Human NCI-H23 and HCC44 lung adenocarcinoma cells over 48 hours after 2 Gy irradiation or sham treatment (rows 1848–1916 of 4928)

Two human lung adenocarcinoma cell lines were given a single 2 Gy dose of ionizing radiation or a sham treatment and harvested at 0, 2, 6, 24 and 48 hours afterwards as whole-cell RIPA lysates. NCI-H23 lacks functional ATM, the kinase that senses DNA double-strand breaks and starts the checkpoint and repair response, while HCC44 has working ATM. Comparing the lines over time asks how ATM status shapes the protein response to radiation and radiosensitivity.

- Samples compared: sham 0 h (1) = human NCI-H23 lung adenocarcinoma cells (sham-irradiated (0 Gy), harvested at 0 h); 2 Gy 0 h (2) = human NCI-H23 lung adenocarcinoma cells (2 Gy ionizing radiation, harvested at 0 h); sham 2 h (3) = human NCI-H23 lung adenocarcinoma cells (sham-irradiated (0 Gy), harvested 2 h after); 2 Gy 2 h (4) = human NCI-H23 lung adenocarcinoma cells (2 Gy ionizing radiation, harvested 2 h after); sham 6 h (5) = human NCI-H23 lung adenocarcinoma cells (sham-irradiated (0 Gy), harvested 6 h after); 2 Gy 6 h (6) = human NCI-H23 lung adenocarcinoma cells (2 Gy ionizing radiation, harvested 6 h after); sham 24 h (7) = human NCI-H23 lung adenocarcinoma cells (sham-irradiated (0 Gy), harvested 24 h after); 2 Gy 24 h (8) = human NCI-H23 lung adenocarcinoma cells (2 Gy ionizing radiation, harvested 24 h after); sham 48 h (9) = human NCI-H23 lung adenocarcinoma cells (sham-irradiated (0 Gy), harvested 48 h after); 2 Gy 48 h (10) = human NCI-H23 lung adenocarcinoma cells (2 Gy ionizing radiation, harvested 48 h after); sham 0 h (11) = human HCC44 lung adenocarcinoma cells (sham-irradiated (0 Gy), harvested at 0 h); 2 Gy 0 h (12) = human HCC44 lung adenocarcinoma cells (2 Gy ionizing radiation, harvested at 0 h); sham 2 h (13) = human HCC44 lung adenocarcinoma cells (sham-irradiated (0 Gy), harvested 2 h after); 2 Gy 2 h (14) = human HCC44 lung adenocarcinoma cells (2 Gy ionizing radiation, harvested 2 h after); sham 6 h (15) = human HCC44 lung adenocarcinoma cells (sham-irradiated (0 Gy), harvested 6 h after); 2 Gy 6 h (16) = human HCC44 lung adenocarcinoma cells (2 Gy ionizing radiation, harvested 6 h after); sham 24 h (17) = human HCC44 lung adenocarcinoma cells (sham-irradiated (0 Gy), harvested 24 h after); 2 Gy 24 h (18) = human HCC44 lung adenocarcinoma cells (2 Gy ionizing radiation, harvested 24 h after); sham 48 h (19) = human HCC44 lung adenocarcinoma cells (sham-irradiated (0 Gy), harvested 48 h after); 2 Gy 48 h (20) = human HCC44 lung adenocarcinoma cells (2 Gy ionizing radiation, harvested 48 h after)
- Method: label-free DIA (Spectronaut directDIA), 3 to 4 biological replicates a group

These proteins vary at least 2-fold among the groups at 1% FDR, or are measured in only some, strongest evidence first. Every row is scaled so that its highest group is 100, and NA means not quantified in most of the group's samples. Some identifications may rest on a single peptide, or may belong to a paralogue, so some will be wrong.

| gene | name | sham 0 h (1) | 2 Gy 0 h (2) | sham 2 h (3) | 2 Gy 2 h (4) | sham 6 h (5) | 2 Gy 6 h (6) | sham 24 h (7) | 2 Gy 24 h (8) | sham 48 h (9) | 2 Gy 48 h (10) | sham 0 h (11) | 2 Gy 0 h (12) | sham 2 h (13) | 2 Gy 2 h (14) | sham 6 h (15) | 2 Gy 6 h (16) | sham 24 h (17) | 2 Gy 24 h (18) | sham 48 h (19) | 2 Gy 48 h (20) |
| --- | --- | --- | --- | --- | --- | --- | --- | --- | --- | --- | --- | --- | --- | --- | --- | --- | --- | --- | --- | --- | --- |
| PRAG1 | Inactive tyrosine-protein kinase PRAG1 | NA | 25 | 31 | 36 | 20 | NA | NA | 21 | 23 | NA | 81 | 74 | 74 | 68 | 71 | 74 | 67 | 100 | 76 | 92 |
| CRAT | Carnitine O-acetyltransferase | 95 | 80 | 53 | 63 | 70 | 60 | 70 | 68 | 100 | 86 | 39 | 36 | 33 | 36 | 36 | 36 | 40 | 47 | 59 | 69 |
| APPL1 | DCC-interacting protein 13-alpha | 63 | 57 | 71 | 65 | 59 | 70 | 83 | 80 | 95 | 100 | 29 | 36 | 28 | 32 | 34 | 32 | 48 | 34 | 40 | 36 |
| E2F4 | Transcription factor E2F4 | 34 | 41 | 41 | 38 | 37 | 40 | 44 | 40 | 43 | 45 | 71 | 67 | 65 | 69 | 78 | 87 | 86 | 63 | 100 | 71 |
| ICAM5 | Intercellular adhesion molecule 5 | 21 | 30 | 31 | 20 | 23 | 23 | 37 | 46 | 91 | 69 | 29 | 33 | 27 | 30 | 34 | 31 | 48 | 54 | 100 | 81 |
| NR4A2 | Nuclear receptor subfamily 4 group A member 2 | 92 | 83 | 69 | 62 | 68 | 64 | 100 | 92 | 67 | 65 | NA | NA | 55 | 17 | NA | NA | NA | NA | NA | NA |
| PPA2 | Inorganic pyrophosphatase 2, mitochondrial | 78 | 82 | 65 | 63 | 69 | 67 | 69 | 73 | 100 | 81 | 38 | 41 | 38 | 44 | 38 | 37 | 53 | 51 | 58 | 63 |
| CCDC134 | Coiled-coil domain-containing protein 134 | 36 | 43 | 37 | 29 | 34 | 33 | 34 | 29 | 36 | 40 | 64 | 71 | 54 | 61 | 66 | 69 | 60 | 64 | 100 | 83 |
| SMC6 | Structural maintenance of chromosomes protein 6 | 45 | 43 | 42 | 51 | 50 | 43 | 44 | 41 | 38 | 30 | 95 | 84 | 100 | 82 | 94 | 93 | 81 | 89 | 67 | 81 |
| CUL1 | Cullin-1 | 92 | 81 | 92 | 85 | 89 | 96 | 95 | 98 | 100 | 98 | 55 | 49 | 57 | 57 | 55 | 57 | 56 | 54 | 56 | 57 |
| TRIM33 | E3 ubiquitin-protein ligase TRIM33 | 84 | 79 | 90 | 87 | 88 | 98 | 96 | 100 | 93 | 90 | 48 | 43 | 48 | 47 | 50 | 52 | 49 | 42 | 49 | 53 |
| CLU | Clusterin | 81 | 98 | 81 | 68 | 78 | 76 | 73 | 62 | 100 | 100 | 23 | 21 | 13 | 24 | 13 | 13 | 12 | 19 | 20 | 23 |
| CLPB | Mitochondrial disaggregase | 98 | 100 | 84 | 93 | 96 | 86 | 90 | 92 | 94 | 88 | 51 | 56 | 58 | 61 | 48 | 50 | 49 | 51 | 45 | 45 |
| COPS2 | COP9 signalosome complex subunit 2 | 68 | 64 | 77 | 75 | 73 | 81 | 81 | 92 | 100 | 93 | 41 | 38 | 44 | 44 | 41 | 43 | 55 | 36 | 42 | 37 |
| NDUFV3 | NADH dehydrogenase [ubiquinone] flavoprotein 3, mitochondrial | 50 | 54 | 44 | 36 | 39 | 40 | 40 | 36 | 30 | 36 | 84 | 92 | 71 | 80 | 85 | 79 | 81 | 82 | 100 | 73 |
| TTPAL | Alpha-tocopherol transfer protein-like | 66 | 81 | 91 | 66 | 72 | 88 | 85 | 84 | 75 | 100 | 26 | 28 | 24 | 23 | 24 | 25 | 25 | 24 | 24 | 24 |
| SLC17A5 | Sialin | 85 | 93 | 71 | 76 | 76 | 63 | 69 | 70 | 100 | 95 | 40 | 31 | 33 | 39 | 36 | 36 | 44 | 47 | 49 | 48 |
| PPP1R21 | Protein phosphatase 1 regulatory subunit 21 | 69 | 75 | 78 | 73 | 78 | 80 | 77 | 83 | 87 | 100 | 45 | 40 | 43 | 45 | 43 | 44 | 42 | 43 | 45 | 46 |
| CERCAM | Inactive glycosyltransferase 25 family member 3 | 78 | 93 | 73 | 67 | 81 | 94 | 94 | 100 | 86 | 71 | NA | NA | NA | 22 | 14 | 18 | 19 | 21 | 29 | 25 |
| RALB | Ras-related protein Ral-B | 44 | 47 | 32 | 41 | 43 | 38 | 33 | 35 | 40 | 44 | 91 | 100 | 70 | 72 | 77 | 76 | 62 | 72 | 58 | 68 |
| LYPLA2 | Acyl-protein thioesterase 2 | 65 | 69 | 73 | 75 | 68 | 71 | 81 | 87 | 96 | 100 | 39 | 47 | 34 | 33 | 37 | 32 | 34 | 32 | 37 | 32 |
| GRPEL2 | GrpE protein homolog 2, mitochondrial | 97 | 91 | 77 | 76 | 82 | 87 | 81 | 88 | 100 | 81 | 42 | 43 | 38 | 45 | 43 | 44 | 34 | 36 | 46 | 48 |
| PKP2 | Plakophilin-2 | 85 | 95 | 74 | 84 | 100 | 66 | 65 | 90 | 85 | 78 | NA | NA | NA | 59 | NA | NA | 52 | NA | 29 | NA |
| YAP1 | Transcriptional coactivator YAP1 | 69 | 67 | 100 | 66 | 66 | 80 | 87 | 68 | 62 | 59 | 32 | 30 | 26 | 35 | 39 | 31 | 35 | 33 | 38 | 27 |
| MARF1 | Meiosis regulator and mRNA stability factor 1 | 47 | 43 | 50 | 58 | 42 | 54 | 64 | 76 | 100 | 95 | 40 | 19 | 64 | 33 | 27 | 45 | 47 | 44 | 39 | 36 |
| TIPRL | TIP41-like protein | 51 | 50 | 59 | 62 | 51 | 65 | 67 | 77 | 100 | 90 | 29 | 29 | 30 | 27 | 31 | 29 | 42 | 28 | 30 | 28 |
| TCF25 | Ribosome quality control complex subunit TCF25 | 46 | 44 | 43 | 60 | 53 | 51 | 50 | 50 | 40 | 34 | 83 | 77 | 100 | 89 | 86 | 83 | 72 | 89 | 67 | 83 |
| SELENOM | Selenoprotein M | 35 | 39 | 35 | 29 | 28 | 31 | 34 | 31 | 34 | 47 | 100 | 97 | 80 | 95 | 96 | 89 | 78 | 75 | 85 | 51 |
| ZCCHC8 | Zinc finger CCHC domain-containing protein 8 | 100 | 69 | 82 | 57 | 70 | 72 | 86 | 64 | 62 | 61 | 38 | 37 | 32 | 42 | 37 | 30 | 35 | 38 | 44 | 35 |
| JCAD | Junctional cadherin 5-associated protein | 63 | 14 | 52 | 24 | 27 | 43 | 15 | 25 | 28 | 43 | 82 | 100 | 95 | 67 | 80 | 92 | 59 | 74 | 60 | 47 |
| MT-ND6 | NADH-ubiquinone oxidoreductase chain 6 | 28 | 30 | 23 | 22 | 25 | 27 | 30 | 29 | 35 | 30 | 71 | 65 | 75 | 69 | 72 | 85 | 84 | 100 | 78 | 72 |
| CTSL | Procathepsin L | 48 | 49 | 37 | 45 | 43 | 37 | 36 | 34 | 63 | 55 | 99 | 94 | 94 | 87 | 98 | 100 | 65 | 75 | 54 | 53 |
| ARSB | Arylsulfatase B | 44 | 60 | 39 | 40 | 45 | 45 | 37 | 36 | 38 | 44 | 92 | 100 | 76 | 83 | 92 | 93 | 90 | 91 | 95 | 80 |
| XIAP | E3 ubiquitin-protein ligase XIAP | 63 | 61 | 71 | 75 | 65 | 77 | 79 | 98 | 100 | 93 | 33 | 37 | 39 | 35 | 33 | 36 | 50 | 30 | 38 | 29 |
| BOP1 | Ribosome biogenesis protein BOP1 | 100 | 52 | 63 | 65 | 73 | 68 | 72 | 67 | 77 | 72 | 24 | 61 | 21 | 21 | 30 | 24 | 23 | 29 | 21 | 26 |
| RING1 | E3 ubiquitin-protein ligase RING1 | 54 | 42 | 45 | 43 | 44 | 41 | 45 | 42 | 42 | 30 | 100 | 99 | 78 | 78 | 92 | 83 | 79 | 99 | 68 | 67 |
| MSH3 | DNA mismatch repair protein Msh3 | 42 | 39 | 38 | 45 | 41 | 40 | 45 | 46 | 50 | 46 | 94 | 90 | 92 | 92 | 93 | 100 | 77 | 84 | 78 | 89 |
| EFHD2 | EF-hand domain-containing protein D2 | 43 | 42 | 46 | 38 | 36 | 42 | 44 | 35 | 39 | 45 | 85 | 100 | 64 | 66 | 81 | 67 | 66 | 62 | 76 | 59 |
| RUNX2 | Runt-related transcription factor | 22 | 32 | 24 | 32 | 5 | 20 | 18 | 13 | 25 | 35 | 100 | 78 | 77 | 73 | 83 | 80 | 73 | 78 | 63 | 71 |
| COPG2 | Coatomer subunit gamma-2 | 52 | 53 | 80 | 74 | 62 | 78 | 79 | 90 | 91 | 100 | 28 | 27 | 44 | 39 | 34 | 35 | 53 | 36 | 48 | 36 |
| PIP5K1A | Phosphatidylinositol 4-phosphate 5-kinase type-1 alpha | 94 | 100 | 78 | 90 | 99 | 82 | 85 | 79 | 86 | 75 | 51 | 48 | 46 | 61 | 43 | 42 | 44 | 55 | 42 | 50 |
| APMAP | Adipocyte plasma membrane-associated protein | 50 | 53 | 45 | 40 | 48 | 43 | 41 | 41 | 49 | 49 | 96 | 89 | 80 | 84 | 89 | 87 | 83 | 91 | 99 | 100 |
| FLOT2 | Flotillin-2 | 34 | 34 | 33 | 36 | 38 | 38 | 38 | 40 | 39 | 41 | 61 | 67 | 56 | 64 | 77 | 70 | 70 | 88 | 100 | 93 |
| PEX5 | Peroxisomal targeting signal 1 receptor | 72 | 74 | 83 | 82 | 75 | 78 | 82 | 93 | 89 | 100 | 34 | 39 | 37 | 31 | 37 | 36 | 41 | 35 | 44 | 44 |
| MTAP | S-methyl-5'-thioadenosine phosphorylase | 23 | 24 | 30 | 29 | 22 | 34 | 30 | 35 | 39 | 41 | 59 | 62 | 52 | 56 | 69 | 59 | 100 | 58 | 98 | 62 |
| MRI1 | Methylthioribose-1-phosphate isomerase | 52 | 57 | 65 | 71 | 52 | 77 | 82 | 100 | 95 | 87 | 29 | 21 | 29 | 27 | 28 | 30 | 53 | 27 | 44 | 37 |
| IFT27 | Intraflagellar transport protein 27 homolog | 51 | 50 | 79 | 76 | 55 | 80 | 80 | 88 | 84 | 100 | 30 | 27 | 34 | 31 | 34 | 29 | 38 | 21 | 32 | 20 |
| PRKAB2 | 5'-AMP-activated protein kinase subunit beta-2 | 63 | 78 | 35 | 57 | 41 | 56 | 62 | 65 | 100 | 83 | 33 | NA | 20 | 37 | 35 | 35 | 30 | 3 | 19 | 29 |
| CHMP5 | Charged multivesicular body protein 5 | 66 | 79 | 93 | 76 | 57 | 91 | 87 | 92 | 92 | 100 | 28 | 36 | 31 | 41 | 38 | 24 | 44 | 27 | 54 | 30 |
| AP1S3 | AP-1 complex subunit sigma-3 | 78 | 86 | 77 | 84 | 89 | 83 | 82 | 93 | 100 | 99 | 36 | 36 | 45 | 42 | 36 | 37 | 40 | 37 | 42 | 46 |
| CASTOR1 | Cytosolic arginine sensor for mTORC1 subunit 1 | 23 | 25 | 29 | 33 | 24 | 35 | 37 | 45 | 100 | 78 | NA | NA | NA | NA | NA | NA | NA | NA | NA | NA |
| MYL6B | Myosin light chain 6B | 24 | 26 | 31 | 17 | 19 | 25 | 24 | 33 | 43 | 42 | 26 | 25 | 27 | 33 | 36 | 33 | 51 | 44 | 100 | 76 |
| ANKRD26 | Ankyrin repeat domain-containing protein 26 | 52 | 54 | 25 | 57 | 50 | 49 | 43 | 40 | 34 | 35 | 100 | 90 | 75 | 86 | 85 | 93 | 92 | 84 | 81 | 90 |
| P4HA1 | Prolyl 4-hydroxylase subunit alpha-1 | 50 | 47 | 38 | 42 | 47 | 43 | 39 | 42 | 45 | 42 | 93 | 88 | 81 | 81 | 76 | 83 | 73 | 80 | 83 | 100 |
| FMR1 | Fragile X messenger ribonucleoprotein 1 | 38 | 35 | 36 | 45 | 41 | 34 | 41 | 41 | 46 | 37 | 94 | 100 | 97 | 88 | 88 | 91 | 74 | 94 | 64 | 77 |
| RDH11 | Retinol dehydrogenase 11 | 54 | 53 | 40 | 49 | 53 | 45 | 41 | 43 | 47 | 45 | 85 | 88 | 78 | 79 | 75 | 80 | 77 | 83 | 92 | 100 |
| FANCD2 | Fanconi anemia group D2 protein | 83 | 84 | 95 | 93 | 89 | 100 | 92 | 100 | 70 | 71 | 43 | 40 | 52 | 50 | 47 | 55 | 57 | 57 | 43 | 46 |
| ATXN1L | Ataxin-1-like | 40 | 36 | 43 | 45 | 44 | 43 | 40 | 46 | 51 | 49 | 84 | 70 | 81 | 81 | 89 | 89 | 75 | 81 | 81 | 100 |
| LARS2 | Leucine--tRNA ligase, mitochondrial | 51 | 48 | 33 | 43 | 46 | 40 | 34 | 39 | 47 | 38 | 85 | 82 | 77 | 75 | 75 | 74 | 73 | 86 | 80 | 100 |
| PDPR | Pyruvate dehydrogenase phosphatase regulatory subunit, mitochondrial | 53 | 54 | 36 | 45 | 50 | 41 | 36 | 39 | 42 | 35 | 80 | 74 | 74 | 80 | 77 | 76 | 76 | 88 | 80 | 100 |
| CLIC3 | Chloride intracellular channel protein 3 | NA | NA | NA | 9 | NA | NA | NA | 100 | NA | NA | 15 | 17 | 20 | 19 | 24 | 22 | 30 | 23 | 21 | 33 |
| TDRKH | Tudor and KH domain-containing protein | 97 | 100 | 74 | 76 | 87 | 78 | 75 | 73 | 74 | 66 | 44 | 40 | 34 | 42 | 42 | 41 | 40 | 45 | 40 | 47 |
| B9D2 | B9 domain-containing protein 2 | 33 | 38 | 34 | 33 | 33 | 35 | 33 | 34 | 35 | 39 | 87 | 66 | 76 | 90 | 80 | 92 | 91 | 90 | 85 | 100 |
| DCAF5 | DDB1- and CUL4-associated factor 5 | NA | 20 | 51 | 33 | 23 | NA | 35 | 27 | 21 | 72 | 66 | 57 | 85 | 61 | 86 | 74 | 100 | 67 | 84 | 86 |
| RNH1 | Ribonuclease inhibitor | 47 | 44 | 66 | 58 | 45 | 70 | 70 | 80 | 100 | 93 | 28 | 31 | 26 | 28 | 29 | 29 | 38 | 26 | 33 | 26 |
| TMEM168 | Transmembrane protein 168 | 91 | 97 | 80 | 89 | 95 | 83 | 89 | 81 | 100 | 95 | 59 | 44 | 47 | 52 | 49 | 40 | 45 | 45 | 44 | 44 |
| PHC2 | Polyhomeotic-like protein 2 | 34 | 31 | 37 | 30 | 35 | 31 | 31 | 30 | 42 | 29 | 100 | 69 | 98 | 80 | 79 | 72 | 70 | 86 | 53 | 63 |
| CDC42EP2 | Cdc42 effector protein 2 | 32 | 28 | 17 | 27 | 16 | 16 | 19 | 20 | NA | 17 | 77 | 100 | 48 | 39 | 56 | 67 | 49 | 56 | 61 | 53 |
| NAV3 | Neuron navigator 3 | 33 | 32 | 37 | 52 | 31 | 33 | 25 | 22 | 25 | 31 | 84 | 54 | 100 | 68 | 86 | 86 | 32 | 44 | 22 | 17 |